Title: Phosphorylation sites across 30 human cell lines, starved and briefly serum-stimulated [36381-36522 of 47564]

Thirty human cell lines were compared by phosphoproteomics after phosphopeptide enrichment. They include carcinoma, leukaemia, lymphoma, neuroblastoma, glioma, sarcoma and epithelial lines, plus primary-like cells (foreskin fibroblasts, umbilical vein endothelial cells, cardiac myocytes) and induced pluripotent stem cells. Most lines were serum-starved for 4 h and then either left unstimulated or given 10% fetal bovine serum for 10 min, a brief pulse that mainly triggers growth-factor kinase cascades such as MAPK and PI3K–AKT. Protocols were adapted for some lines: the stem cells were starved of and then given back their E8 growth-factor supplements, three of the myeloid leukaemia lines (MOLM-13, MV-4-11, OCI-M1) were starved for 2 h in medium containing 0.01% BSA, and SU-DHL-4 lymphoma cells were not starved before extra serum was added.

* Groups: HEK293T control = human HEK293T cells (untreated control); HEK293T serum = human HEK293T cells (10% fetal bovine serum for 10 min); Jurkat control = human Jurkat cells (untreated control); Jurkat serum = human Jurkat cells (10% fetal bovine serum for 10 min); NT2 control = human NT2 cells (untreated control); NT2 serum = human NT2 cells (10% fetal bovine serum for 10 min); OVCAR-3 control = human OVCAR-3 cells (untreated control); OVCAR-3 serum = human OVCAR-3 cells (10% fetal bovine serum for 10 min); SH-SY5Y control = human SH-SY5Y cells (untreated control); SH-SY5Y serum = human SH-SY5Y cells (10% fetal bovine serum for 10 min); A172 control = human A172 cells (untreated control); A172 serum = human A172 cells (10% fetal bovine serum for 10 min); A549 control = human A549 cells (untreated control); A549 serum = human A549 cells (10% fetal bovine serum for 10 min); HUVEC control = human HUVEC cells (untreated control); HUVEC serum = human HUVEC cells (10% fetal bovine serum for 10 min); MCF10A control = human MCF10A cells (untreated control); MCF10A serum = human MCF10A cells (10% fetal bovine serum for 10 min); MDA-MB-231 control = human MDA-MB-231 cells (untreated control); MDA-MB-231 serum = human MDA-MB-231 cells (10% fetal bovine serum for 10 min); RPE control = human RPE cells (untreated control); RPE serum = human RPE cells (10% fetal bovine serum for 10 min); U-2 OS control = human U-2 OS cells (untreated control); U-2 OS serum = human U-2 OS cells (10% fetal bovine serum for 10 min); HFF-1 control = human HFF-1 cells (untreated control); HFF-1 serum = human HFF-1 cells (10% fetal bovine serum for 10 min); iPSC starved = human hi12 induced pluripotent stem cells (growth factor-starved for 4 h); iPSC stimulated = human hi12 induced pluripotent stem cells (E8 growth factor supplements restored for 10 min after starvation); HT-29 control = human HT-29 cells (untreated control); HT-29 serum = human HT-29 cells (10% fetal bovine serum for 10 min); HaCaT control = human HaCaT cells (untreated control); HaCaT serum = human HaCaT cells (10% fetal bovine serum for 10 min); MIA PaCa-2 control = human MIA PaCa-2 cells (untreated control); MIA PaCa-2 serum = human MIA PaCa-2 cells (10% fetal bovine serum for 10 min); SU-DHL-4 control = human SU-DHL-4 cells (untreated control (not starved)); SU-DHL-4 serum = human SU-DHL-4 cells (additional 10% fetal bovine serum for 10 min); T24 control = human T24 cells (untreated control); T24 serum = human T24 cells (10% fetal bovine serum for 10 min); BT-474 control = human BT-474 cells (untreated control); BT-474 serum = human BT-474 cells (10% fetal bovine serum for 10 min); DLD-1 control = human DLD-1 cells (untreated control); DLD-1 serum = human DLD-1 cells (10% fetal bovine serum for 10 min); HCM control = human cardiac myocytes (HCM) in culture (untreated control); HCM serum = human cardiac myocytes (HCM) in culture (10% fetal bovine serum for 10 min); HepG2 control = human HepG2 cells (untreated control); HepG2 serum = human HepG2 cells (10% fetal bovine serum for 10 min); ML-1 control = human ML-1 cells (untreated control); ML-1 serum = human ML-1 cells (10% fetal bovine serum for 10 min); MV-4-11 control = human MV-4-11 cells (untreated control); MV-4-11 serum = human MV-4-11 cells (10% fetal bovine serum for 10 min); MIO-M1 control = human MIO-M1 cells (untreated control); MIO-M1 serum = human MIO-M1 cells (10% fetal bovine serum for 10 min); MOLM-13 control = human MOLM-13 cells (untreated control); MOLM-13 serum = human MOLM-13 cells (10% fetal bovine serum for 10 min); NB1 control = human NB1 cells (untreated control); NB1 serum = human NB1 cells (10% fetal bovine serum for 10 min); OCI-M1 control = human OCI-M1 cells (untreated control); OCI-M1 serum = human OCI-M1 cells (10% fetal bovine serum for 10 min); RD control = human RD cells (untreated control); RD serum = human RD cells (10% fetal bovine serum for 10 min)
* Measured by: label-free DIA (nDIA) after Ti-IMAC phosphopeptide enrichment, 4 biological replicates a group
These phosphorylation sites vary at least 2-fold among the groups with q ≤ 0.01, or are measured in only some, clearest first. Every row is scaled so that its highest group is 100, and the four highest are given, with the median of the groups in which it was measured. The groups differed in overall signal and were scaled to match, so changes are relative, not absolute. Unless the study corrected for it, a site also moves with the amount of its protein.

gene name,residue,accession,protein name,levels
MCM3,S599,P25205,DNA replication licensing factor MCM3,"MOLM-13 serum (100), MOLM-13 control (54), OCI-M1 control (20), OCI-M1 serum (20), median of 6 (20)"
MLLT10,S217,P55197,Protein AF-10,"SU-DHL-4 serum (100), OCI-M1 control (36), OCI-M1 serum (34), U-2 OS control (33), median of 18 (19)"
DERPC,S423,P0CG12,Decreased expression in renal and prostate cancer protein,"MCF10A control (100), MCF10A serum (97), HUVEC control (22), HT-29 serum (14), median of 8 (14)"
TPD52L2,T163,O43399,Tumor protein D54,"HT-29 control (100), HFF-1 control (70), HCM control (64), HepG2 control (40), median of 20 (12)"
MARK2,S212,Q7KZI7,Serine/threonine-protein kinase MARK2,"SU-DHL-4 serum (100), SU-DHL-4 control (1)"
TMEM184C,S417,Q9NVA4,Transmembrane protein 184C,"RD serum (100), RD control (78), MOLM-13 serum (44), MCF10A serum (36), median of 6 (36)"
RANBP2,S2802,P49792,E3 SUMO-protein ligase RanBP2,"RPE control (100), A549 control (97), A549 serum (87), HFF-1 control (78), median of 8 (38)"
CSPG4,T2310,Q6UVK1,Chondroitin sulfate proteoglycan 4,"MIO-M1 control (100), MIO-M1 serum (56), HFF-1 control (33), RPE control (28), median of 10 (24)"
KRT6A,S176,P02538,"Keratin, type II cytoskeletal 6A","HepG2 control (100), HepG2 serum (94), ML-1 serum (70), OVCAR-3 control (64), median of 12 (51)"
MBD4,S112,O95243,Methyl-CpG-binding domain protein 4,"OCI-M1 serum (100), OCI-M1 control (95), Jurkat serum (71), OVCAR-3 control (32), median of 6 (32)"
GSK3A,S14,P49840,Glycogen synthase kinase-3 alpha,"Jurkat control (100), HEK293T control (32), Jurkat serum (27), HEK293T serum (2)"
NUP133,S41,Q8WUM0,Nuclear pore complex protein Nup133,"MIO-M1 serum (100), HFF-1 control (55), HFF-1 serum (34), MIO-M1 control (4)"
TACC2,T1960,O95359,Transforming acidic coiled-coil-containing protein 2,"OVCAR-3 serum (100), OVCAR-3 control (95), HaCaT serum (82), HaCaT control (82), median of 6 (82)"
TROAP,S86,Q12815,Tastin,"U-2 OS control (100), NT2 control (86), U-2 OS serum (40), NT2 serum (28), median of 6 (28)"
NEK3,T321,P51956,Serine/threonine-protein kinase Nek3,"NT2 control (100), NT2 serum (2)"
CCDC120,S329,Q96HB5,Coiled-coil domain-containing protein 120,"HEK293T control (100), HEK293T serum (69), RD control (35), RD serum (20), median of 10 (13)"
SZRD1,S51,Q7Z422,SUZ RNA-binding domain-containing,"SH-SY5Y serum (100), U-2 OS serum (75), U-2 OS control (74), T24 control (57), median of 8 (33)"
ZIK1,S15,Q3SY52,Zinc finger protein interacting with ribonucleoprotein K,"iPSC starved (100), iPSC stimulated (81), OCI-M1 control (13), NT2 serum (10), median of 8 (10)"
RELL1,S249,Q8IUW5,RELT-like protein 1,"HUVEC serum (100), HUVEC control (1)"
RAD51C,S304,O43502,DNA repair protein RAD51 homolog 3,"MV-4-11 serum (100), MV-4-11 control (98), Jurkat control (71), Jurkat serum (50), median of 8 (28)"
TRAPPC8,S279,Q9Y2L5,Trafficking protein particle complex subunit 8,"MCF10A serum (100), HFF-1 control (32), RPE control (25), RPE serum (21), median of 12 (6)"
NYAP2,S154,Q9P242,Neuronal tyrosine-phosphorylated phosphoinositide-3-kinase adapter 2,"OVCAR-3 control (100), OVCAR-3 serum (92), DLD-1 control (20), DLD-1 serum (3)"
SYK,Y91,P43405,Tyrosine-protein kinase SYK,"SU-DHL-4 control (100), SU-DHL-4 serum (55), MOLM-13 control (4), MOLM-13 serum (3)"
RAI2,S16,Q9Y5P3,Retinoic acid-induced protein 2,"BT-474 serum (100), BT-474 control (92), HCM serum (55), HCM control (49), median of 6 (49)"
PRRC2C,T2221,Q9Y520,Protein PRRC2C,"RD control (100), iPSC stimulated (60), MOLM-13 serum (60), iPSC starved (51), median of 6 (51)"
HIP1,S309,O00291,Huntingtin-interacting protein 1,"HFF-1 control (100), HFF-1 serum (84), HUVEC control (54), HUVEC serum (51), median of 8 (48)"
PTPN3,S441,P26045,Tyrosine-protein phosphatase non-receptor type 3,"HaCaT serum (100), MIA PaCa-2 control (45), MIA PaCa-2 serum (39), HaCaT control (3)"
ZNF644,S309,Q9H582,Zinc finger protein 644,"SU-DHL-4 control (100), SU-DHL-4 serum (72), U-2 OS control (18), MV-4-11 control (17), median of 8 (8)"
ADD3,S618,Q9UEY8,Gamma-adducin,"HCM control (100), HCM serum (76), RD serum (31), U-2 OS control (13), median of 6 (13)"
ECPAS,T1046,Q5VYK3,Proteasome adapter and scaffold protein ECM29,"HCM serum (100), HCM control (1)"
NOP58,S304,Q9Y2X3,Nucleolar protein 58,"SU-DHL-4 control (100), SU-DHL-4 serum (61), OCI-M1 serum (24), OCI-M1 control (23), median of 6 (23)"
CXADR,T290,P78310,Coxsackievirus and adenovirus receptor,"NT2 control (100), NT2 serum (52), OVCAR-3 control (18), HEK293T serum (13), median of 6 (13)"
CBARP,S407,Q8N350,Voltage-dependent calcium channel beta subunit-associated regulatory protein,"NB1 control (100), NB1 serum (84), RD serum (27), RD control (22), median of 6 (22)"
USB1,S261,Q9BQ65,U6 snRNA phosphodiesterase 1,"A172 serum (100), A172 control (58), OVCAR-3 serum (41), OVCAR-3 control (11), median of 6 (11)"
EIF3CL,S9,B5ME19,Eukaryotic translation initiation factor 3 subunit C-like protein,"Jurkat serum (100), Jurkat control (71), MOLM-13 control (32), MOLM-13 serum (31), median of 8 (28)"
MAST4,S1126,O15021,Microtubule-associated serine/threonine-protein kinase 4,"MCF10A serum (100), MCF10A control (98), RPE serum (22), RPE control (4)"
BRCA1,S1514,P38398,Breast cancer type 1 susceptibility protein,"SU-DHL-4 serum (100), U-2 OS control (63), NT2 serum (60), RD serum (44), median of 18 (24)"
LBR,S167,Q14739,Delta(14)-sterol reductase LBR,"MDA-MB-231 serum (100), MDA-MB-231 control (76), T24 serum (8), T24 control (5)"
EIF4G3,T751,O43432,Eukaryotic translation initiation factor 4 gamma 3,"A172 serum (100), A172 control (69), A549 serum (54), HUVEC serum (50), median of 12 (24)"
MRNIP,S193,Q6NTE8,MRN complex-interacting protein,"SU-DHL-4 control (100), ML-1 control (24), SH-SY5Y control (11), ML-1 serum (5), median of 6 (5)"
SZRD1,S39,Q7Z422,SUZ RNA-binding domain-containing,"HFF-1 control (100), MIO-M1 control (92), MIO-M1 serum (87), RPE control (82), median of 60 (43)"
CLTC,S59,Q00610,Clathrin heavy chain 1,"HepG2 control (100), MCF10A control (79), HepG2 serum (77), BT-474 control (44), median of 10 (33)"
MSL3,S407,Q8N5Y2,MSL complex subunit 3,"SH-SY5Y control (100), OCI-M1 control (92), Jurkat control (75), OCI-M1 serum (74), median of 12 (40)"
KIAA1549L,T1540,Q6ZVL6,UPF0606 protein KIAA1549L,"T24 serum (100), T24 control (3)"
TOX,T214,O94900,Thymocyte selection-associated high mobility group box protein TOX,"SU-DHL-4 control (100), SU-DHL-4 serum (72), Jurkat control (38), SH-SY5Y control (24), median of 8 (22)"
STK3,S392,Q13188,Serine/threonine-protein kinase 3,"ML-1 serum (100), MDA-MB-231 serum (60), ML-1 control (42), OVCAR-3 control (38), median of 10 (18)"
MORC2,S739,Q9Y6X9,ATPase MORC2,"OVCAR-3 serum (100), T24 serum (16), OVCAR-3 control (14), T24 control (2)"
NSMCE2,S223,Q96MF7,E3 SUMO-protein ligase NSE2,"HT-29 control (100), HT-29 serum (83), OCI-M1 serum (8), OCI-M1 control (6)"
BLNK,S129,Q8WV28,B-cell linker protein,"SU-DHL-4 control (100), SU-DHL-4 serum (94), BT-474 control (5), BT-474 serum (4)"
PRKDC,S3870,P78527,DNA-dependent protein kinase catalytic subunit,"SU-DHL-4 control (100), SU-DHL-4 serum (82), OCI-M1 serum (25), OCI-M1 control (25), median of 6 (25)"
MSH6,S525,P52701,DNA mismatch repair protein Msh6,"HEK293T serum (100), SH-SY5Y serum (70), iPSC starved (49), HEK293T control (48), median of 10 (33)"
PCBP3,T370,P57721,Poly(rC)-binding protein 3,"SH-SY5Y serum (100), SH-SY5Y control (62), NB1 control (12), NB1 serum (2)"
TNRC18,S1076,O15417,Trinucleotide repeat-containing gene 18 protein,"MIO-M1 serum (100), MDA-MB-231 control (58), MDA-MB-231 serum (25), MIO-M1 control (14), median of 6 (14)"
TAF6L,S481,Q9Y6J9,TAF6-like RNA polymerase II p300/CBP-associated factor-associated factor 65 kDa subunit 6L,"RPE serum (100), OVCAR-3 serum (74), MCF10A serum (69), OVCAR-3 control (53), median of 10 (40)"
ROBO4,S816,Q8WZ75,Roundabout homolog 4,"HUVEC serum (100), HUVEC control (94), MDA-MB-231 control (8), MDA-MB-231 serum (8)"
C2CD5,S260,Q86YS7,C2 domain-containing protein 5,"HT-29 serum (100), MV-4-11 serum (100), MOLM-13 control (99), Jurkat control (97), median of 60 (54)"
SMC3,T69,Q9UQE7,Structural maintenance of chromosomes protein 3,"HEK293T serum (100), HEK293T control (98), NT2 control (41), SH-SY5Y serum (39), median of 10 (35)"
HIVEP3,S2255,Q5T1R4,Transcription factor HIVEP3,"RD control (100), MV-4-11 serum (98), MV-4-11 control (97), RD serum (78), median of 8 (66)"
UNC79,S1595,Q9P2D8,Protein unc-79 homolog,"SH-SY5Y control (100), SH-SY5Y serum (34), NB1 control (4), NB1 serum (2)"
FAT1,S4316,Q14517,Protocadherin Fat 1,"DLD-1 serum (100), DLD-1 control (2)"
SH3KBP1,S108,Q96B97,SH3 domain-containing kinase-binding protein 1,"RPE serum (100), RPE control (56), MIO-M1 serum (42), SU-DHL-4 control (40), median of 8 (36)"
MTMR3,S788,Q13615,"Phosphatidylinositol-3,5-bisphosphate 3-phosphatase MTMR3","OCI-M1 serum (100), T24 serum (93), T24 control (85), HUVEC serum (70), median of 34 (31)"
PRRC2B,S388,Q5JSZ5,Protein PRRC2B,"OVCAR-3 serum (100), MIA PaCa-2 control (46), MCF10A serum (39), SU-DHL-4 serum (38), median of 32 (13)"
GAS2L1,T369,Q99501,GAS2-like protein 1,"NB1 serum (100), NB1 control (93), MCF10A control (85), HaCaT control (69), median of 8 (24)"
CDK16,S155,Q00536,Cyclin-dependent kinase 16,"MIO-M1 control (100), MIA PaCa-2 control (79), NB1 control (78), DLD-1 control (39), median of 10 (18)"
CHD8,S440,Q9HCK8,Chromodomain-helicase-DNA-binding protein 8,"OCI-M1 control (100), OCI-M1 serum (75), iPSC starved (72), BT-474 control (55), median of 10 (36)"
PROSER2,S365,Q86WR7,Proline and serine-rich protein 2,"HepG2 control (100), HepG2 serum (83), MDA-MB-231 control (50), DLD-1 control (31), median of 12 (15)"
FLII,S213,Q13045,Protein flightless-1 homolog,"MIO-M1 control (100), MIO-M1 serum (70), HFF-1 serum (33), A172 control (32), median of 10 (15)"
ACTN1,T426,P12814,Alpha-actinin-1,"HUVEC serum (100), HFF-1 serum (35), HUVEC control (20), HFF-1 control (8), median of 10 (6)"
PABPN1,S197,Q86U42,Polyadenylate-binding protein 2,"OCI-M1 control (100), OCI-M1 serum (55), iPSC starved (33), iPSC stimulated (27), median of 6 (27)"
MTSS2,T563,Q765P7,Protein MTSS 2,"MIO-M1 control (100), HFF-1 control (76), A172 control (62), HFF-1 serum (36), median of 6 (36)"
LARP4B,S572,Q92615,La-related protein 4B,"RPE control (100), RPE serum (3)"
KRT14,S347,P02533,"Keratin, type I cytoskeletal 14","HaCaT control (100), HaCaT serum (96), MCF10A control (5), MCF10A serum (4)"
PLEKHG2,S1220,Q9H7P9,Pleckstrin homology domain-containing family G member 2,"HT-29 control (100), HT-29 serum (61), HCM control (40), OVCAR-3 serum (32), median of 8 (27)"
SPAG9,S249,O60271,C-Jun-amino-terminal kinase-interacting protein 4,"MDA-MB-231 control (100), RD control (46), RD serum (45), HEK293T control (28), median of 8 (23)"
OSBPL8,S63,Q9BZF1,Oxysterol-binding protein-related protein 8,"Jurkat serum (100), Jurkat control (85), T24 serum (4), T24 control (2)"
TIPIN,T224,Q9BVW5,TIMELESS-interacting protein,"iPSC starved (100), SH-SY5Y serum (61), HaCaT serum (60), HepG2 control (26), median of 8 (14)"
EP400,S928,Q96L91,E1A-binding protein p400,"Jurkat control (100), Jurkat serum (99), MV-4-11 control (93), SU-DHL-4 serum (84), median of 16 (29)"
TXNL1,S18,O43396,Thioredoxin-like protein 1,"SU-DHL-4 serum (100), SU-DHL-4 control (79), DLD-1 serum (74), Jurkat control (65), median of 20 (19)"
SYK,Y352,P43405,Tyrosine-protein kinase SYK,"SU-DHL-4 serum (100), SU-DHL-4 control (85), MV-4-11 serum (38), MV-4-11 control (24), median of 8 (23)"
CSTF2T,Y115,Q9H0L4,Cleavage stimulation factor subunit 2 tau variant,"BT-474 control (100), BT-474 serum (87), MOLM-13 control (54), MV-4-11 control (46), median of 10 (40)"
CIT,S1948,O14578,Citron Rho-interacting kinase,"NB1 control (100), NB1 serum (87), U-2 OS control (46), A549 serum (28), median of 8 (27)"
SLC9A1,S591,P19634,Sodium/hydrogen exchanger 1,"MCF10A serum (100), RD control (74), BT-474 serum (57), RD serum (50), median of 10 (36)"
RFTN2,S453,Q52LD8,Raftlin-2,"HCM control (100), HUVEC serum (86), HUVEC control (81), HCM serum (2)"
AKAP12,T548,Q02952,A-kinase anchor protein 12,"OVCAR-3 serum (100), T24 serum (70), OVCAR-3 control (24), A172 control (17), median of 12 (7)"
TRIM36,S80,Q9NQ86,E3 ubiquitin-protein ligase TRIM36,"BT-474 serum (100), MDA-MB-231 serum (97), iPSC stimulated (79), MDA-MB-231 control (66), median of 10 (47)"
AHNAK,T146,Q09666,Neuroblast differentiation-associated protein AHNAK,"HaCaT control (100), HaCaT serum (36), T24 control (34), T24 serum (3)"
RIOK3,S110,O14730,Serine/threonine-protein kinase RIO3,"MCF10A serum (100), DLD-1 serum (87), HCM serum (83), HCM control (51), median of 10 (42)"
CAVIN2,S177,O95810,Caveolae-associated protein 2,"HUVEC serum (100), HUVEC control (60), MDA-MB-231 control (6), MDA-MB-231 serum (4)"
DYNLL1,T67,P63167,"Dynein light chain 1, cytoplasmic","iPSC starved (100), iPSC stimulated (3)"
MINDY4,S352,Q4G0A6,Probable ubiquitin carboxyl-terminal hydrolase MINDY-4,"HT-29 serum (100), HaCaT control (74), HaCaT serum (45), HEK293T control (34), median of 14 (19)"
L3MBTL2,S85,Q969R5,Lethal(3)malignant brain tumor-like protein 2,"BT-474 serum (100), BT-474 control (7), OVCAR-3 serum (3), OVCAR-3 control (1)"
HECW2,S1027,Q9P2P5,E3 ubiquitin-protein ligase HECW2,"HUVEC control (100), HUVEC serum (82), OVCAR-3 serum (13), OVCAR-3 control (6)"
ELK4,S230,P28324,ETS domain-containing protein Elk-4,"MIA PaCa-2 serum (100), DLD-1 serum (69), RPE serum (57), MCF10A serum (47), median of 20 (12)"
IDE,Y666,P14735,Insulin-degrading enzyme,"Jurkat control (100), Jurkat serum (<1)"
MARK1,T504,Q9P0L2,Serine/threonine-protein kinase MARK1,"HaCaT serum (100), HaCaT control (94), HEK293T control (61), NB1 serum (60), median of 14 (34)"
HNRNPM,S136,P52272,Heterogeneous nuclear ribonucleoprotein M,"SU-DHL-4 control (100), SU-DHL-4 serum (75), MOLM-13 control (37), MOLM-13 serum (24), median of 6 (24)"
PKP3,Y195,Q9Y446,Plakophilin-3,"HT-29 control (100), MCF10A control (84), MCF10A serum (83), HT-29 serum (37), median of 6 (37)"
SCEL,S232,O95171,Sciellin,"HaCaT serum (100), HaCaT control (80), OVCAR-3 control (49), OVCAR-3 serum (22), median of 8 (17)"
SYNM,S1432,O15061,Synemin,"ML-1 serum (100), MIO-M1 serum (83), HCM serum (77), ML-1 control (57), median of 14 (31)"
EPHA1,S919,P21709,Ephrin type-A receptor 1,"iPSC stimulated (100), iPSC starved (72), NT2 serum (13), OVCAR-3 control (7), median of 6 (7)"
ZDHHC5,S406,Q9C0B5,Palmitoyltransferase ZDHHC5,"MCF10A serum (100), OVCAR-3 control (46), OVCAR-3 serum (17), MCF10A control (1)"
GNAO1,S207,P09471,Guanine nucleotide-binding protein G(o) subunit alpha,"NB1 control (100), NB1 serum (76), SH-SY5Y control (12), NT2 serum (9), median of 6 (9)"
ZNF629,S55,Q9UEG4,Zinc finger protein 629,"HEK293T serum (100), OVCAR-3 serum (37), A172 serum (30), HaCaT control (29), median of 16 (14)"
FRMD5,S386,Q7Z6J6,FERM domain-containing protein 5,"U-2 OS serum (100), OVCAR-3 control (98), OVCAR-3 serum (82), U-2 OS control (51), median of 8 (44)"
HECTD1,S1386,Q9ULT8,E3 ubiquitin-protein ligase HECTD1,"A172 control (100), A172 serum (2)"
AGAP3,S498,Q96P47,"Arf-GAP with GTPase, ANK repeat and PH domain-containing protein 3","NB1 serum (100), ML-1 serum (65), BT-474 control (58), RD serum (50), median of 10 (38)"
SECISBP2L,S425,Q93073,Selenocysteine insertion sequence-binding protein 2-like,"T24 serum (100), Jurkat control (96), Jurkat serum (87), HCM serum (81), median of 10 (58)"
EGFR,S1045,P00533,Epidermal growth factor receptor,"MIO-M1 serum (100), A549 serum (94), A549 control (86), A172 serum (81), median of 12 (48)"
NUP133,T31,Q8WUM0,Nuclear pore complex protein Nup133,"HEK293T control (100), iPSC starved (89), iPSC stimulated (74), HEK293T serum (59), median of 12 (34)"
ADGRB1,S1278,O14514,Adhesion G protein-coupled receptor B1,"U-2 OS control (100), U-2 OS serum (64), NT2 control (54), NT2 serum (27), median of 10 (20)"
TBC1D1,S585,Q86TI0,TBC1 domain family member 1,"U-2 OS serum (100), U-2 OS control (98), SU-DHL-4 serum (17), SU-DHL-4 control (9), median of 6 (9)"
ARHGEF17,S390,Q96PE2,Rho guanine nucleotide exchange factor 17,"NT2 control (100), HaCaT serum (57), HaCaT control (39), HEK293T control (30), median of 8 (11)"
NAA80,S254,Q93015,N-alpha-acetyltransferase 80,"MIO-M1 serum (100), Jurkat serum (82), MIO-M1 control (59), Jurkat control (54), median of 14 (27)"
STXBP6,S78,Q8NFX7,Syntaxin-binding protein 6,"HepG2 control (100), HepG2 serum (78), OCI-M1 control (65), OCI-M1 serum (63), median of 18 (16)"
YEATS2,S124,Q9ULM3,YEATS domain-containing protein 2,"OVCAR-3 serum (100), OVCAR-3 control (80), HEK293T serum (73), SH-SY5Y control (69), median of 8 (51)"
NGEF,S16,Q8N5V2,Ephexin-1,"HepG2 serum (100), HepG2 control (2)"
PTPN14,Y425,Q15678,Tyrosine-protein phosphatase non-receptor type 14,"U-2 OS control (100), HCM serum (14), HFF-1 control (8), U-2 OS serum (7), median of 6 (7)"
PARP1,S874,P09874,Poly [ADP-ribose] polymerase 1,"SU-DHL-4 control (100), SU-DHL-4 serum (66), OCI-M1 serum (7), OCI-M1 control (6)"
RPL34,S17,P49207,Large ribosomal subunit protein eL34,"SU-DHL-4 serum (100), SU-DHL-4 control (95), MOLM-13 serum (21), OCI-M1 serum (11), median of 6 (11)"
C2CD4C,S168,Q8TF44,C2 calcium-dependent domain-containing protein 4C,"MIA PaCa-2 control (100), MIA PaCa-2 serum (84), A172 control (11), A172 serum (9)"
NR4A3,S380,Q92570,Nuclear receptor subfamily 4 group A member 3,"HCM control (100), T24 control (15), T24 serum (3), HCM serum (3)"
RPTOR,S1189,Q8N122,Regulatory-associated protein of mTOR,"SU-DHL-4 control (100), SU-DHL-4 serum (98), OCI-M1 control (59), OCI-M1 serum (56), median of 8 (36)"
ZNF281,S484,Q9Y2X9,Zinc finger protein 281,"iPSC stimulated (100), iPSC starved (39), NT2 serum (7), OCI-M1 serum (6), median of 14 (3)"
EPS15L1,S402,Q9UBC2,Epidermal growth factor receptor substrate 15-like 1,"SU-DHL-4 control (100), SU-DHL-4 serum (96), MOLM-13 serum (42), MOLM-13 control (34), median of 8 (16)"
RBM12,S924,Q9NTZ6,RNA-binding protein 12,"SU-DHL-4 serum (100), SU-DHL-4 control (86), MOLM-13 control (22), BT-474 control (20), median of 24 (8)"
RACK1,S201,P63244,Small ribosomal subunit protein RACK1,"MOLM-13 serum (100), MOLM-13 control (92), ML-1 control (49), ML-1 serum (28), median of 8 (26)"
SYK,S379,P43405,Tyrosine-protein kinase SYK,"SU-DHL-4 control (100), SU-DHL-4 serum (70), MV-4-11 serum (51), MV-4-11 control (40), median of 6 (40)"
VPS13B,S314,Q7Z7G8,Intermembrane lipid transfer protein VPS13B,"MOLM-13 serum (100), MV-4-11 control (62), MV-4-11 serum (12), MOLM-13 control (9), median of 6 (9)"
ZYX,S240,Q15942,Zyxin,"HCM control (100), HCM serum (75), ML-1 serum (23), ML-1 control (4)"
L1TD1,S665,Q5T7N2,LINE-1 type transposase domain-containing protein 1,"iPSC stimulated (100), iPSC starved (49), NT2 serum (25), NT2 control (2)"
MPP7,S226,Q5T2T1,MAGUK p55 subfamily member 7,"iPSC starved (100), iPSC stimulated (2)"
TUT1,T826,Q9H6E5,Speckle targeted PIP5K1A-regulated poly(A) polymerase,"OCI-M1 control (100), OCI-M1 serum (42), iPSC starved (34), iPSC stimulated (2)"
RAB35,S75,Q15286,Ras-related protein Rab-35,"U-2 OS control (100), NB1 serum (88), NB1 control (43), DLD-1 serum (42), median of 10 (19)"
SLC12A8,S440,A0AV02,Solute carrier family 12 member 8,"OVCAR-3 serum (100), OVCAR-3 control (29), DLD-1 control (10), DLD-1 serum (2)"
SETD1B,Y1763,Q9UPS6,Histone-lysine N-methyltransferase SETD1B,"BT-474 serum (100), MIO-M1 control (17), ML-1 serum (15), HCM serum (7), median of 8 (5)"
EIF3B,S78,P55884,Eukaryotic translation initiation factor 3 subunit B,"OCI-M1 control (100), OCI-M1 serum (1)"
EIF4EBP3,T32,O60516,Eukaryotic translation initiation factor 4E-binding protein 3,"MCF10A control (100), HT-29 serum (83), HT-29 control (75), SU-DHL-4 serum (44), median of 10 (32)"
NHS,S287,Q6T4R5,Actin remodeling regulator NHS,"HCM serum (100), HCM control (10), DLD-1 serum (4), DLD-1 control (2)"
PIP4P2,Y42,Q8N4L2,"Type 2 phosphatidylinositol 4,5-bisphosphate 4-phosphatase","NB1 control (100), ML-1 control (35), ML-1 serum (26), iPSC starved (24), median of 10 (10)"
PER2,S665,O15055,Period circadian protein homolog 2,"MV-4-11 serum (100), MV-4-11 control (88), MOLM-13 control (85), MOLM-13 serum (81), median of 6 (81)"
MICALL2,S461,Q8IY33,MICAL-like protein 2,"HT-29 control (100), HT-29 serum (21), OVCAR-3 control (3), OVCAR-3 serum (2)"